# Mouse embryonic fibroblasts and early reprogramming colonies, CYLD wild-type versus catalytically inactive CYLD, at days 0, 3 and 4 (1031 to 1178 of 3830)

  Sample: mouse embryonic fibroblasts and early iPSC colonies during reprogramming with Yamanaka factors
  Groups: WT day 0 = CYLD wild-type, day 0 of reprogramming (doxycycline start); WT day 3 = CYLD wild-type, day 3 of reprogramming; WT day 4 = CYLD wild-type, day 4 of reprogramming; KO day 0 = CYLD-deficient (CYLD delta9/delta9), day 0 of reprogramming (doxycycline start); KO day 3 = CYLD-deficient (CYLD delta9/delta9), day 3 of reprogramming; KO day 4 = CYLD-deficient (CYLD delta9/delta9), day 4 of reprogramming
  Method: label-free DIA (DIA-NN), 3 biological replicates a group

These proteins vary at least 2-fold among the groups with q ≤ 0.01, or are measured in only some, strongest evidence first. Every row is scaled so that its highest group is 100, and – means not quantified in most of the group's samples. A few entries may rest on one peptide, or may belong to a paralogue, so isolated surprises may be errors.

Naa20 (N-alpha-acetyltransferase 20): WT day 0 = 51, WT day 3 = 89, WT day 4 = 100, KO day 0 = 29, KO day 3 = 49, KO day 4 = 52; Ric8a (Chaperone Ric-8A): WT day 0 = 40, WT day 3 = 100, WT day 4 = 90, KO day 0 = 29, KO day 3 = 64, KO day 4 = 69; Tmtc3 (Protein O-mannosyl-transferase TMTC3): WT day 0 = 77, WT day 3 = 30, WT day 4 = 30, KO day 0 = 100, KO day 3 = 54, KO day 4 = 53; Serinc3 (Serine incorporator 3): WT day 0 = 75, WT day 3 = 22, WT day 4 = 14, KO day 0 = 100, KO day 3 = 33, KO day 4 = 33; Plgrkt (Plasminogen receptor (KT)): WT day 0 = 44, WT day 3 = 28, WT day 4 = 33, KO day 0 = 100, KO day 3 = 77, KO day 4 = 62; Paqr9 (Membrane progesterone receptor epsilon): WT day 0 = 100, WT day 3 = 34, WT day 4 = 27, KO day 0 = 98, KO day 3 = 14, KO day 4 = –; Ube2r2/Cdc34 (Ubiquitin-conjugating enzyme E2 R2): WT day 0 = 68, WT day 3 = 91, WT day 4 = 100, KO day 0 = 33, KO day 3 = 55, KO day 4 = 63; Adap1 (ArfGAP with dual PH domains 1): WT day 0 = –, WT day 3 = 100, WT day 4 = 97, KO day 0 = –, KO day 3 = 20, KO day 4 = 35; Ctdspl2 (CTD small phosphatase-like protein 2): WT day 0 = 100, WT day 3 = 28, WT day 4 = 28, KO day 0 = 100, KO day 3 = 37, KO day 4 = 42; Mpp7 (MAGUK p55 subfamily member 7): WT day 0 = 25, WT day 3 = 57, WT day 4 = 65, KO day 0 = 47, KO day 3 = 83, KO day 4 = 100; Tmem109 (Voltage-gated monoatomic cation channel TMEM109): WT day 0 = 40, WT day 3 = 34, WT day 4 = 32, KO day 0 = 67, KO day 3 = 100, KO day 4 = 98; Gpc4 (Glypican-4): WT day 0 = 56, WT day 3 = 17, WT day 4 = 15, KO day 0 = 100, KO day 3 = 51, KO day 4 = 30; Gpt2 (Alanine aminotransferase 2): WT day 0 = 30, WT day 3 = 78, WT day 4 = 100, KO day 0 = 40, KO day 3 = 97, KO day 4 = 86; Plek2 (Pleckstrin-2): WT day 0 = –, WT day 3 = 70, WT day 4 = 100, KO day 0 = –, KO day 3 = 24, KO day 4 = 37; Arl6ip6 (ADP-ribosylation factor-like protein 6-interacting protein 6): WT day 0 = 92, WT day 3 = 25, WT day 4 = 27, KO day 0 = 100, KO day 3 = 69, KO day 4 = 76; Pkm (Pyruvate kinase PKM): WT day 0 = 62, WT day 3 = 81, WT day 4 = 100, KO day 0 = 38, KO day 3 = 39, KO day 4 = 32; Scarb2 (Lysosome membrane protein 2): WT day 0 = 28, WT day 3 = 58, WT day 4 = 67, KO day 0 = 57, KO day 3 = 100, KO day 4 = 86; Pon3 (Serum paraoxonase/lactonase 3): WT day 0 = 62, WT day 3 = 19, WT day 4 = 34, KO day 0 = 100, KO day 3 = 70, KO day 4 = 50; Map2k7 (Dual specificity mitogen-activated protein kinase kinase 7): WT day 0 = 49, WT day 3 = 95, WT day 4 = 100, KO day 0 = 33, KO day 3 = 71, KO day 4 = 85; Cert1 (Ceramide transfer protein): WT day 0 = 59, WT day 3 = 80, WT day 4 = 100, KO day 0 = 34, KO day 3 = 45, KO day 4 = 44; Tars1 (Threonine--tRNA ligase 1, cytoplasmic): WT day 0 = 44, WT day 3 = 93, WT day 4 = 100, KO day 0 = 28, KO day 3 = 49, KO day 4 = 41.
Vps26b (Vacuolar protein sorting-associated protein 26B): WT day 0 = 72, WT day 3 = 82, WT day 4 = 100, KO day 0 = 33, KO day 3 = 55, KO day 4 = 48; Cdv3 (Protein CDV3): WT day 0 = 89, WT day 3 = 88, WT day 4 = 100, KO day 0 = 35, KO day 3 = 40, KO day 4 = 35; Tgfb1 (Transforming growth factor beta-1 proprotein): WT day 0 = 31, WT day 3 = 27, WT day 4 = 18, KO day 0 = 67, KO day 3 = 100, KO day 4 = 78; Ppp5c (Serine/threonine-protein phosphatase 5): WT day 0 = 33, WT day 3 = 100, WT day 4 = 83, KO day 0 = 27, KO day 3 = 35, KO day 4 = 38; Ntmt1 (N-terminal Xaa-Pro-Lys N-methyltransferase 1): WT day 0 = 29, WT day 3 = 95, WT day 4 = 100, KO day 0 = 25, KO day 3 = 72, KO day 4 = 72; Srbd1 (S1 RNA-binding domain-containing protein 1): WT day 0 = 38, WT day 3 = 62, WT day 4 = 52, KO day 0 = 67, KO day 3 = 90, KO day 4 = 100; Utp14a (U3 small nucleolar RNA-associated protein 14 homolog A): WT day 0 = 38, WT day 3 = 57, WT day 4 = 54, KO day 0 = 44, KO day 3 = 81, KO day 4 = 100; Park7 (Parkinson disease protein 7 homolog): WT day 0 = 26, WT day 3 = 100, WT day 4 = 94, KO day 0 = 23, KO day 3 = 31, KO day 4 = 28; Dnajc7 (DnaJ homolog subfamily C member 7): WT day 0 = 48, WT day 3 = 100, WT day 4 = 83, KO day 0 = 30, KO day 3 = 60, KO day 4 = 69; Nup37 (Nucleoporin Nup37): WT day 0 = 34, WT day 3 = 60, WT day 4 = 49, KO day 0 = 68, KO day 3 = 90, KO day 4 = 100; Utp20 (Small subunit processome component 20 homolog): WT day 0 = 41, WT day 3 = 55, WT day 4 = 51, KO day 0 = 45, KO day 3 = 79, KO day 4 = 100; Capn2 (Calpain-2 catalytic subunit): WT day 0 = 100, WT day 3 = 58, WT day 4 = 76, KO day 0 = 58, KO day 3 = 46, KO day 4 = 37; B2m (Beta-2-microglobulin): WT day 0 = 34, WT day 3 = 33, WT day 4 = 35, KO day 0 = 81, KO day 3 = 100, KO day 4 = 68; Dok1 (Docking protein 1): WT day 0 = 100, WT day 3 = 57, WT day 4 = 78, KO day 0 = 59, KO day 3 = 41, KO day 4 = 29; Gulp1 (PTB domain-containing engulfment adapter protein 1): WT day 0 = 100, WT day 3 = 38, WT day 4 = 34, KO day 0 = 72, KO day 3 = 40, KO day 4 = 33; Uhrf1 (E3 ubiquitin-protein ligase UHRF1): WT day 0 = 34, WT day 3 = 53, WT day 4 = 34, KO day 0 = 53, KO day 3 = 81, KO day 4 = 100; Dut (Deoxyuridine 5'-triphosphate nucleotidohydrolase): WT day 0 = 38, WT day 3 = 100, WT day 4 = 75, KO day 0 = 29, KO day 3 = 40, KO day 4 = 39; Ppm1a (Protein phosphatase 1A): WT day 0 = 60, WT day 3 = 87, WT day 4 = 100, KO day 0 = 29, KO day 3 = 40, KO day 4 = 36; Serpinb1a (Leukocyte elastase inhibitor A): WT day 0 = 100, WT day 3 = 45, WT day 4 = 97, KO day 0 = –, KO day 3 = 20, KO day 4 = 14; Syne1 (Nesprin-1): WT day 0 = 68, WT day 3 = 31, WT day 4 = 34, KO day 0 = 100, KO day 3 = 52, KO day 4 = 45; Cops7b (COP9 signalosome complex subunit 7b): WT day 0 = 79, WT day 3 = 86, WT day 4 = 100, KO day 0 = 34, KO day 3 = 56, KO day 4 = 52.
Pals2 (Protein PALS2): WT day 0 = 34, WT day 3 = 70, WT day 4 = 81, KO day 0 = 36, KO day 3 = 85, KO day 4 = 100; Xrcc6 (X-ray repair cross-complementing protein 6): WT day 0 = 50, WT day 3 = 94, WT day 4 = 100, KO day 0 = 33, KO day 3 = 60, KO day 4 = 66; Rnaseh2c (Ribonuclease H2 subunit C): WT day 0 = –, WT day 3 = 100, WT day 4 = 95, KO day 0 = 26, KO day 3 = 31, KO day 4 = 36; Rhoq (Rho-related GTP-binding protein RhoQ): WT day 0 = 74, WT day 3 = 25, WT day 4 = 23, KO day 0 = 100, KO day 3 = 49, KO day 4 = 33; Pcdh7 (Protocadherin 7): WT day 0 = 52, WT day 3 = –, WT day 4 = –, KO day 0 = 100, KO day 3 = 11, KO day 4 = –; Gkap1 (G kinase-anchoring protein 1): WT day 0 = 100, WT day 3 = 57, WT day 4 = 42, KO day 0 = 49, KO day 3 = 34, KO day 4 = 26; Sdc2 (Syndecan-2): WT day 0 = 100, WT day 3 = 15, WT day 4 = 27, KO day 0 = 76, KO day 3 = 26, KO day 4 = 25; Otud6b (Deubiquitinase OTUD6B): WT day 0 = 50, WT day 3 = 100, WT day 4 = 87, KO day 0 = 32, KO day 3 = 61, KO day 4 = 53; Mettl5 (rRNA N(6)-adenosine-methyltransferase METTL5): WT day 0 = –, WT day 3 = 100, WT day 4 = 72, KO day 0 = –, KO day 3 = 22, KO day 4 = 27; P4ha1 (Prolyl 4-hydroxylase subunit alpha-1): WT day 0 = 62, WT day 3 = 32, WT day 4 = 33, KO day 0 = 100, KO day 3 = 66, KO day 4 = 49; Ddx56 (Probable ATP-dependent RNA helicase DDX56): WT day 0 = 36, WT day 3 = 70, WT day 4 = 54, KO day 0 = 54, KO day 3 = 91, KO day 4 = 100; Bace1 (Beta-secretase 1): WT day 0 = 71, WT day 3 = 30, WT day 4 = 36, KO day 0 = 100, KO day 3 = 60, KO day 4 = 37; Ccdc25 (Coiled-coil domain-containing protein 25): WT day 0 = 52, WT day 3 = 85, WT day 4 = 100, KO day 0 = 31, KO day 3 = 46, KO day 4 = 50; Cfl1 (Cofilin-1): WT day 0 = 76, WT day 3 = 71, WT day 4 = 100, KO day 0 = 30, KO day 3 = 33, KO day 4 = 32; Mrm3 (rRNA methyltransferase 3, mitochondrial): WT day 0 = 36, WT day 3 = 67, WT day 4 = 66, KO day 0 = 39, KO day 3 = 77, KO day 4 = 100; Ppp1r12b/Ppp1r12a (Protein phosphatase 1 regulatory subunit 12B): WT day 0 = 60, WT day 3 = 37, WT day 4 = 54, KO day 0 = 100, KO day 3 = 40, KO day 4 = 41; Mrpl45 (Large ribosomal subunit protein mL45): WT day 0 = 34, WT day 3 = 65, WT day 4 = 62, KO day 0 = 67, KO day 3 = 96, KO day 4 = 100; Emb (Embigin): WT day 0 = 34, WT day 3 = 70, WT day 4 = 64, KO day 0 = 42, KO day 3 = 100, KO day 4 = 91; Xpnpep1 (Xaa-Pro aminopeptidase 1): WT day 0 = 47, WT day 3 = 100, WT day 4 = 94, KO day 0 = 27, KO day 3 = 48, KO day 4 = 41; Pbx1 (Pre-B-cell leukemia transcription factor 1): WT day 0 = 100, WT day 3 = 36, WT day 4 = 37, KO day 0 = 95, KO day 3 = 28, KO day 4 = 29; Tle3 (Transducin-like enhancer protein 3): WT day 0 = 46, WT day 3 = 100, WT day 4 = 79, KO day 0 = 25, KO day 3 = 70, KO day 4 = 69.
Noc2l (Nucleolar complex protein 2 homolog): WT day 0 = 38, WT day 3 = 50, WT day 4 = 52, KO day 0 = 58, KO day 3 = 80, KO day 4 = 100; Mia3 (Transport and Golgi organization protein 1 homolog): WT day 0 = 77, WT day 3 = 32, WT day 4 = 39, KO day 0 = 100, KO day 3 = 46, KO day 4 = 45; Erap1 (Endoplasmic reticulum aminopeptidase 1): WT day 0 = 47, WT day 3 = 30, WT day 4 = 30, KO day 0 = 100, KO day 3 = 68, KO day 4 = 46; Fkbp9 (Peptidyl-prolyl cis-trans isomerase FKBP9): WT day 0 = 60, WT day 3 = 29, WT day 4 = 30, KO day 0 = 100, KO day 3 = 59, KO day 4 = 42; Cd2ap (CD2-associated protein): WT day 0 = 61, WT day 3 = 81, WT day 4 = 100, KO day 0 = 31, KO day 3 = 41, KO day 4 = 38; Znf687 (Zinc finger protein 687): WT day 0 = 60, WT day 3 = 36, WT day 4 = 27, KO day 0 = 100, KO day 3 = 56, KO day 4 = 72; Mindy3 (Ubiquitin carboxyl-terminal hydrolase MINDY-3): WT day 0 = –, WT day 3 = 79, WT day 4 = 100, KO day 0 = 34, KO day 3 = 29, KO day 4 = 43; Sqor (Sulfide:quinone oxidoreductase, mitochondrial): WT day 0 = 74, WT day 3 = 24, WT day 4 = 43, KO day 0 = 100, KO day 3 = 59, KO day 4 = 50; Nudc (Nuclear migration protein nudC): WT day 0 = 50, WT day 3 = 100, WT day 4 = 87, KO day 0 = 30, KO day 3 = 43, KO day 4 = 43; Esf1 (ESF1 homolog): WT day 0 = 37, WT day 3 = 70, WT day 4 = 68, KO day 0 = 50, KO day 3 = 80, KO day 4 = 100; Ephb6/Ephb3 (Ephrin type-B receptor 6): WT day 0 = 18, WT day 3 = 44, WT day 4 = 51, KO day 0 = 31, KO day 3 = 100, KO day 4 = 66; Ablim1 (Actin-binding LIM protein 1): WT day 0 = 100, WT day 3 = 31, WT day 4 = 89, KO day 0 = 72, KO day 3 = 22, KO day 4 = 22; Kdm2b (Lysine-specific demethylase 2B): WT day 0 = –, WT day 3 = 38, WT day 4 = 25, KO day 0 = 41, KO day 3 = 66, KO day 4 = 100; Marveld1 (MARVEL domain-containing protein 1): WT day 0 = 100, WT day 3 = 24, WT day 4 = 28, KO day 0 = 87, KO day 3 = 53, KO day 4 = 42; Colec12 (Collectin-12): WT day 0 = 100, WT day 3 = 52, WT day 4 = 20, KO day 0 = 97, KO day 3 = 55, KO day 4 = 41; Irf2bpl (Probable E3 ubiquitin-protein ligase IRF2BPL): WT day 0 = 100, WT day 3 = 47, WT day 4 = 56, KO day 0 = 67, KO day 3 = 45, KO day 4 = 31; Crk (Adapter molecule crk): WT day 0 = 80, WT day 3 = 87, WT day 4 = 100, KO day 0 = 35, KO day 3 = 40, KO day 4 = 32; Tdh (L-threonine 3-dehydrogenase, mitochondrial): WT day 0 = –, WT day 3 = 66, WT day 4 = 100, KO day 0 = –, KO day 3 = 33, KO day 4 = 50; H2-K1 (H-2 class I histocompatibility antigen, K-B alpha chain): WT day 0 = 39, WT day 3 = 20, WT day 4 = 34, KO day 0 = 100, KO day 3 = 85, KO day 4 = 75; Vcl (Vinculin): WT day 0 = 100, WT day 3 = 75, WT day 4 = 80, KO day 0 = 72, KO day 3 = 44, KO day 4 = 28; Slc12a4 (Solute carrier family 12 member 4): WT day 0 = 59, WT day 3 = 32, WT day 4 = 37, KO day 0 = 100, KO day 3 = 70, KO day 4 = 60.
Tsr1 (Pre-rRNA-processing protein TSR1 homolog): WT day 0 = 53, WT day 3 = 100, WT day 4 = 98, KO day 0 = 34, KO day 3 = 71, KO day 4 = 77; Wls (Protein wntless homolog): WT day 0 = 72, WT day 3 = 28, WT day 4 = 30, KO day 0 = 100, KO day 3 = 58, KO day 4 = 42; H2ax/H2ac21 (Histone H2AX): WT day 0 = 27, WT day 3 = 43, WT day 4 = 36, KO day 0 = 74, KO day 3 = 100, KO day 4 = 97; Flnb (Filamin-B): WT day 0 = 92, WT day 3 = 44, WT day 4 = 60, KO day 0 = 100, KO day 3 = 51, KO day 4 = 41; Sirpa (Tyrosine-protein phosphatase non-receptor type substrate 1): WT day 0 = 66, WT day 3 = 35, WT day 4 = 36, KO day 0 = 100, KO day 3 = 35, KO day 4 = 22; Acyp2 (Acylphosphatase-2): WT day 0 = 37, WT day 3 = 80, WT day 4 = 100, KO day 0 = 14, KO day 3 = 30, KO day 4 = 25; Ube2o ((E3-independent) E2 ubiquitin-conjugating enzyme UBE2O): WT day 0 = 54, WT day 3 = 100, WT day 4 = 91, KO day 0 = 33, KO day 3 = 58, KO day 4 = 57; Rassf2 (Ras association domain-containing protein 2): WT day 0 = –, WT day 3 = 100, WT day 4 = 56, KO day 0 = –, KO day 3 = 33, KO day 4 = 39; Ndufc2 (NADH dehydrogenase [ubiquinone] 1 subunit C2): WT day 0 = 56, WT day 3 = 37, WT day 4 = 34, KO day 0 = 100, KO day 3 = 79, KO day 4 = 70; Rcn3 (Reticulocalbin-3): WT day 0 = 51, WT day 3 = 24, WT day 4 = 29, KO day 0 = 100, KO day 3 = 58, KO day 4 = 33; Kif23 (Kinesin-like protein KIF23): WT day 0 = 59, WT day 3 = 46, WT day 4 = 33, KO day 0 = 76, KO day 3 = 77, KO day 4 = 100; Ppp3cb (Serine/threonine-protein phosphatase 2B catalytic subunit beta isoform): WT day 0 = 100, WT day 3 = 50, WT day 4 = 53, KO day 0 = 77, KO day 3 = 43, KO day 4 = 30; Psap (Prosaposin): WT day 0 = 62, WT day 3 = 33, WT day 4 = 34, KO day 0 = 100, KO day 3 = 83, KO day 4 = 60; Nadk (NAD kinase): WT day 0 = 61, WT day 3 = 100, WT day 4 = 82, KO day 0 = 27, KO day 3 = 44, KO day 4 = 42; Mff (Mitochondrial fission factor): WT day 0 = 70, WT day 3 = 33, WT day 4 = 42, KO day 0 = 100, KO day 3 = 56, KO day 4 = 54; Pea15 (Astrocytic phosphoprotein PEA-15): WT day 0 = 100, WT day 3 = 38, WT day 4 = 50, KO day 0 = 13, KO day 3 = 36, KO day 4 = 41; Pcmt1 (Protein-L-isoaspartate(D-aspartate) O-methyltransferase): WT day 0 = 98, WT day 3 = 100, WT day 4 = 91, KO day 0 = 32, KO day 3 = 47, KO day 4 = 45; Aven (Cell death regulator Aven): WT day 0 = 45, WT day 3 = 100, WT day 4 = 89, KO day 0 = 23, KO day 3 = 57, KO day 4 = 70; Plec (Plectin): WT day 0 = 57, WT day 3 = 29, WT day 4 = 38, KO day 0 = 100, KO day 3 = 51, KO day 4 = 45; Mob3a (MOB kinase activator 3A): WT day 0 = 100, WT day 3 = 42, WT day 4 = 57, KO day 0 = –, KO day 3 = 30, KO day 4 = 13; Sting1 (Stimulator of interferon genes protein): WT day 0 = 63, WT day 3 = 28, WT day 4 = 31, KO day 0 = 100, KO day 3 = 54, KO day 4 = 43.
Serpinh1 (Serpin H1): WT day 0 = 93, WT day 3 = 36, WT day 4 = 36, KO day 0 = 100, KO day 3 = 63, KO day 4 = 47; Polrmt (DNA-directed RNA polymerase, mitochondrial): WT day 0 = 34, WT day 3 = 56, WT day 4 = 38, KO day 0 = 25, KO day 3 = 66, KO day 4 = 100; Klk14 (Kallikrein-14): WT day 0 = –, WT day 3 = 18, WT day 4 = 100, KO day 0 = –, KO day 3 = 16, KO day 4 = 15; Nmd3 (60S ribosomal export protein NMD3): WT day 0 = 50, WT day 3 = 100, WT day 4 = 87, KO day 0 = 29, KO day 3 = 64, KO day 4 = 67; Riok2 (Serine/threonine-protein kinase RIO2): WT day 0 = 36, WT day 3 = 100, WT day 4 = 96, KO day 0 = 23, KO day 3 = 53, KO day 4 = 62; Herc4 (Probable E3 ubiquitin-protein ligase HERC4): WT day 0 = 53, WT day 3 = 97, WT day 4 = 100, KO day 0 = 32, KO day 3 = 57, KO day 4 = 69; Mrps28 (Small ribosomal subunit protein bS1m): WT day 0 = 37, WT day 3 = 51, WT day 4 = 49, KO day 0 = 65, KO day 3 = 88, KO day 4 = 100; Afg1l (AFG1-like ATPase): WT day 0 = 25, WT day 3 = 56, WT day 4 = 76, KO day 0 = 64, KO day 3 = 100, KO day 4 = 100; Phb2 (Prohibitin-2): WT day 0 = 34, WT day 3 = 52, WT day 4 = 52, KO day 0 = 60, KO day 3 = 100, KO day 4 = 100; Ripk1 (Receptor-interacting serine/threonine-protein kinase 1): WT day 0 = 58, WT day 3 = 98, WT day 4 = 100, KO day 0 = 32, KO day 3 = 72, KO day 4 = 65; Cyb5r3 (NADH-cytochrome b5 reductase 3): WT day 0 = 57, WT day 3 = 36, WT day 4 = 37, KO day 0 = 100, KO day 3 = 61, KO day 4 = 57; Xpo5 (Exportin-5): WT day 0 = 45, WT day 3 = 100, WT day 4 = 78, KO day 0 = 28, KO day 3 = 77, KO day 4 = 82; Ppp1r12a (Protein phosphatase 1 regulatory subunit 12A): WT day 0 = 98, WT day 3 = 51, WT day 4 = 68, KO day 0 = 100, KO day 3 = 42, KO day 4 = 42; Il1rl1 (Interleukin-1 receptor-like 1): WT day 0 = 100, WT day 3 = –, WT day 4 = 27, KO day 0 = 56, KO day 3 = 23, KO day 4 = –; Gnl2 (Nucleolar GTP-binding protein 2): WT day 0 = 36, WT day 3 = 59, WT day 4 = 51, KO day 0 = 41, KO day 3 = 89, KO day 4 = 100; Cobl (Protein cordon-bleu): WT day 0 = 57, WT day 3 = 46, WT day 4 = 100, KO day 0 = 32, KO day 3 = 12, KO day 4 = 24; Mrpl37 (Large ribosomal subunit protein mL37): WT day 0 = 34, WT day 3 = 62, WT day 4 = 63, KO day 0 = 60, KO day 3 = 86, KO day 4 = 100; Rplp2 (Large ribosomal subunit protein P2): WT day 0 = 93, WT day 3 = 33, WT day 4 = 20, KO day 0 = 100, KO day 3 = 55, KO day 4 = 42; Eef1e1 (Eukaryotic translation elongation factor 1 epsilon-1): WT day 0 = 78, WT day 3 = 96, WT day 4 = 100, KO day 0 = 36, KO day 3 = 77, KO day 4 = 80; Pakap (PALM2-AKAP2 fusion protein): WT day 0 = 89, WT day 3 = 56, WT day 4 = 67, KO day 0 = 100, KO day 3 = 52, KO day 4 = 41; Rras (Ras-related protein R-Ras): WT day 0 = 89, WT day 3 = 28, WT day 4 = 37, KO day 0 = 100, KO day 3 = 58, KO day 4 = 62.
Myo1c (Unconventional myosin-Ic): WT day 0 = 99, WT day 3 = 36, WT day 4 = 47, KO day 0 = 100, KO day 3 = 52, KO day 4 = 49; Ak3 (GTP:AMP phosphotransferase AK3, mitochondrial): WT day 0 = 33, WT day 3 = 62, WT day 4 = 68, KO day 0 = 61, KO day 3 = 100, KO day 4 = 88; Zc3h7b (Zinc finger CCCH type-containing 7B): WT day 0 = 100, WT day 3 = 61, WT day 4 = 56, KO day 0 = 64, KO day 3 = 44, KO day 4 = 36; Cars1 (Cysteine--tRNA ligase, cytoplasmic): WT day 0 = 76, WT day 3 = 100, WT day 4 = 99, KO day 0 = 38, KO day 3 = 42, KO day 4 = 34; Gfm1 (Elongation factor G, mitochondrial): WT day 0 = 37, WT day 3 = 56, WT day 4 = 59, KO day 0 = 52, KO day 3 = 84, KO day 4 = 100; Ca12 (Carbonic anhydrase 12): WT day 0 = –, WT day 3 = 33, WT day 4 = 25, KO day 0 = –, KO day 3 = 82, KO day 4 = 100; Ehbp1/Ehbp1l1 (EH domain-binding protein 1): WT day 0 = 100, WT day 3 = 53, WT day 4 = 85, KO day 0 = 23, KO day 3 = 49, KO day 4 = 40; Sdcbp (Syntenin-1): WT day 0 = 68, WT day 3 = 41, WT day 4 = 25, KO day 0 = 100, KO day 3 = 49, KO day 4 = 39; Nom1 (Nucleolar MIF4G domain-containing protein 1): WT day 0 = 40, WT day 3 = 55, WT day 4 = 56, KO day 0 = 55, KO day 3 = 81, KO day 4 = 100; Ublcp1 (Ubiquitin-like domain-containing CTD phosphatase 1): WT day 0 = 55, WT day 3 = 90, WT day 4 = 100, KO day 0 = 33, KO day 3 = 36, KO day 4 = 32; Nagk (N-acetyl-D-glucosamine kinase): WT day 0 = 100, WT day 3 = 54, WT day 4 = 37, KO day 0 = 15, KO day 3 = –, KO day 4 = –; Ahcy (Adenosylhomocysteinase): WT day 0 = 57, WT day 3 = 100, WT day 4 = 90, KO day 0 = 32, KO day 3 = 52, KO day 4 = 52; Cyba (Cytochrome b-245 light chain): WT day 0 = 42, WT day 3 = 24, WT day 4 = 24, KO day 0 = 100, KO day 3 = 56, KO day 4 = 56; Itm2b (Integral membrane protein 2B): WT day 0 = 60, WT day 3 = 36, WT day 4 = 35, KO day 0 = 100, KO day 3 = 79, KO day 4 = 66; Scrn1 (Secernin-1): WT day 0 = 43, WT day 3 = 58, WT day 4 = 100, KO day 0 = 76, KO day 3 = 35, KO day 4 = 29; Pgp (Glycerol-3-phosphate phosphatase): WT day 0 = 67, WT day 3 = 99, WT day 4 = 100, KO day 0 = 26, KO day 3 = 34, KO day 4 = 30; Hsp90ab1 (Heat shock protein HSP 90-beta): WT day 0 = 48, WT day 3 = 94, WT day 4 = 100, KO day 0 = 34, KO day 3 = 54, KO day 4 = 53; Gnai1/Gnai2 (Guanine nucleotide-binding protein G(i) subunit alpha-1): WT day 0 = 64, WT day 3 = 29, WT day 4 = 39, KO day 0 = 100, KO day 3 = 47, KO day 4 = 47; Vipas39 (Spermatogenesis-defective protein 39 homolog): WT day 0 = 64, WT day 3 = 83, WT day 4 = 100, KO day 0 = 26, KO day 3 = 47, KO day 4 = 39; Gstm1/Gstm2/Gstm5 (Glutathione S-transferase Mu 1): WT day 0 = 44, WT day 3 = 89, WT day 4 = 100, KO day 0 = 25, KO day 3 = 79, KO day 4 = 57; Taldo1 (Transaldolase): WT day 0 = 63, WT day 3 = 92, WT day 4 = 100, KO day 0 = 37, KO day 3 = 44, KO day 4 = 36.
Ebna1bp2 (Probable rRNA-processing protein EBP2): WT day 0 = 37, WT day 3 = 49, WT day 4 = 45, KO day 0 = 49, KO day 3 = 83, KO day 4 = 100.